Neutral lipids and lysophospholipids in rat colon and azoxymethane-induced colon tumours with and without fish oil (positive-mode LC-MS)

Rats were given the colon carcinogen azoxymethane (AOM) or left untreated, with or without fish oil, a source of the omega-3 fatty acids EPA and DHA. Normal-appearing colon was collected from all groups, and colon tumours from AOM-treated animals. Lipids were profiled by reversed-phase LC-MS in positive ion mode, which mainly detects triglycerides, diglycerides, cholesteryl esters, sphingomyelins and choline or ethanolamine phospholipids.

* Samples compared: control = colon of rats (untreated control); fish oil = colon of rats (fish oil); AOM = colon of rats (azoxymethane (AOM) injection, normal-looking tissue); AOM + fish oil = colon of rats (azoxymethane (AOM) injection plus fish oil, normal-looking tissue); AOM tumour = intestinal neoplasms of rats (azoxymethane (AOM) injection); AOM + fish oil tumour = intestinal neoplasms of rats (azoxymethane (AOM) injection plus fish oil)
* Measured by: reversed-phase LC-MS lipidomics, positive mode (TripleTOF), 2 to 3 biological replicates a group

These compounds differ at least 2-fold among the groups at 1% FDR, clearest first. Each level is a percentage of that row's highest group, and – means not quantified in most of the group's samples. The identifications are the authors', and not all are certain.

metabolite	control	fish oil	AOM	AOM + fish oil	AOM tumour	AOM + fish oil tumour
TG 56:9	4	75	3	100	2	19
CE 24:1	13	5	100	39	<1	<1
TG 56:11	<1	55	3	100	2	13
TG 54:8	3	71	5	100	2	16
TG 60:11	4	51	2	100	2	29
TG 52:7	3	57	8	100	3	15
TG 57:7	22	67	7	100	2	53
TG 58:10	3	60	6	100	3	23
TG 53:7	21	77	3	100	13	45
TG 58:9	7	79	8	100	5	35
TG 54:7	10	70	13	100	4	22
TG 56:8	9	81	16	100	5	22
TG 58:8	12	90	12	100	6	29
LPE 24:0	3	7	4	10	35	100
TG 55:7	3	75	7	100	7	46
LPC 18:2	2	6	3	8	11	100
LPE 22:1	3	3	5	9	53	100
TG 56:7	14	72	19	100	9	33
TG 62:13	12	63	1	100	4	32
CE 20:1	17	21	100	53	2	5
LPE 24:1	3	8	6	11	56	100
TG 42:2	34	12	100	43	18	4
DG 40:7	8	42	12	100	5	16
TG 52:6	16	74	22	100	8	33
LPE 20:0	6	7	5	8	41	100
LPE 22:0	4	6	5	10	38	100
TG 42:1	54	12	100	42	25	5
LPC P-18:0 or LPC 18:1	7	6	14	20	63	100
TG 40:1	24	14	100	40	14	4
LPC 15:0	8	9	5	9	34	100
LPE 23:0	4	8	5	10	28	100
TG 46:3	45	22	100	51	16	5
PC 40:9	6	75	10	71	10	100
TG 54:5	86	28	100	35	36	11
PE 40:6	26	100	29	83	11	14
LPE 17:0	10	11	5	17	40	100
TG 60:10	22	100	15	81	4	42
PE 36:5	13	100	15	46	5	18
PE 38:4	100	58	73	53	51	11
TG 54:0	58	5	100	39	25	21
LPC 20:5	5	12	8	11	23	100
LPC 22:1	5	8	5	7	36	100
DG 34:6	9	30	6	100	14	15
TG 48:3	96	34	100	48	43	14
LPE 20:1	7	8	7	13	79	100
TG 44:2	42	19	100	44	22	6
DG 38:7	2	56	13	100	8	8
LPC 22:4	27	8	26	9	100	47
LPE 16:0	9	15	8	23	60	100
LPE 18:0	8	10	8	19	59	100
DG 32:6	5	45	24	100	25	19
DG 30:2	35	14	100	36	24	5
TG 54:4	100	29	91	50	50	15
LPC 20:2	12	9	8	12	63	100
TG 50:4	60	39	100	50	19	10
LPC 16:0	11	10	83	61	50	100
TG 56:3	42	17	100	59	21	9
TG 62:2	26	6	100	50	8	5
PC 38:7	19	100	13	62	10	89
DG 36:2	45	20	100	41	28	8
TG 58:7	22	52	23	100	14	36
LPC 16:1	10	17	14	17	46	100
DG 30:1	34	17	100	47	27	7
DG 38:6	15	52	26	100	10	25
LPC 14:0	12	17	11	14	59	100
TG 56:4	58	27	100	60	29	15
TG 54:1	31	10	100	34	20	5
LPC 17:1	8	17	18	19	25	100
TG 52:4	83	40	100	50	40	18
TG 52:5	60	40	100	54	17	12
DG 32:2	37	38	100	83	22	8
LPC 22:6	5	34	14	27	13	100
TG 46:2	83	38	100	55	42	18
TG 60:9	21	92	39	100	7	50
TG 56:2	47	14	100	68	20	8
PC 42:11	15	97	13	74	27	100
LPC 22:2	9	8	8	9	43	100
TG 40:0	50	18	100	37	35	11
DG 28:2	42	36	100	95	39	8
DG 34:2	39	29	100	64	23	10
DG 36:3	46	19	100	39	36	10
TG 58:3	29	16	100	74	17	10
TG 50:5	36	58	63	100	16	22
TG 44:1	64	27	100	47	43	18
DG 40:8	11	65	15	100	23	36
TG 60:8	28	76	22	100	12	43
TG 60:7	21	46	23	100	9	18
LPC P-20:0	14	14	31	25	72	100
TG 58:5	51	20	100	43	34	15
TG 55:2	31	14	100	94	15	10
DG 32:1	35	24	100	64	25	10
LPE 21:0	17	9	18	16	43	100
DG 34:5	13	58	20	100	20	21
DG 26:0	60	26	100	63	41	13
TG 53:3	48	59	63	100	26	19
LPC 20:0	12	19	13	24	39	100
TG 54:3	100	40	94	55	57	22
LPE 18:2	17	18	14	27	89	100
PS 38:6	42	100	34	84	19	26
TG 56:5	92	37	100	58	38	21
PE 38:7	18	100	27	78	23	15
TG 54:2	63	24	100	56	36	17
DG 28:1	53	41	100	86	28	11
TG 51:4	45	96	55	100	19	41
TG 55:3	42	31	100	84	21	16
TG 51:3	80	68	100	92	30	23
TG 55:1	29	20	100	75	18	10
TG 49:2	39	78	43	100	25	44
LPC 22:0	14	20	19	27	41	100
LPC 23:0	12	24	20	29	28	100
TG 57:2	40	15	100	86	22	12
TG 58:2	41	14	100	76	20	11
PC 35:5	14	79	23	79	32	100
LPC 22:5	14	18	17	26	17	100
DG 40:4	91	23	87	43	100	39
TG 50:3	100	52	90	58	52	24
DG 34:3	46	41	96	100	21	13
TG 53:1	24	22	64	100	14	18
TG 49:3	48	82	46	100	21	30
TG 48:2	94	47	100	52	72	30
TG 57:1	44	20	100	53	16	15
TG 53:2	42	34	73	100	21	21
DG 24:0	48	24	98	63	100	29
TG 54:6	55	78	74	100	24	40
TG 42:0	78	25	100	44	55	26
PE 38:3	98	79	100	82	56	24
DG 28:0	53	35	100	71	50	19
TG 56:6	42	75	46	100	30	48
SM 37:1	59	100	69	73	23	44
TG 51:1	38	60	61	100	26	36
TG 49:1	32	76	41	100	32	61
TG 46:1	98	35	100	48	66	37
TG 55:4	73	81	58	100	27	44
TG 51:2	73	65	73	100	48	36
PC 39:5	92	71	100	93	73	29
LPE 22:6	33	83	36	100	29	56
PE 36:2	67	100	70	91	43	30
DG 40:6	33	45	40	100	37	63
TG 52:3	100	60	75	68	69	40
SM 40:2	93	100	78	92	40	49
LPC 18:0	63	42	100	65	75	88

Highly unsaturated triglycerides such as TG 56:9, TG 58:10 and TG 54:8 are most abundant in colon from fish-oil-fed rats, both with and without AOM, and remain low without fish oil, which reflects the omega-3 fatty acids in the diet. Lysophospholipids such as LPE 22:1, LPE 24:1 and LPC 18:2 are highest in the tumours. Whole colon can carry attached fat and luminal contents, so triglyceride levels may partly reflect these rather than the epithelium.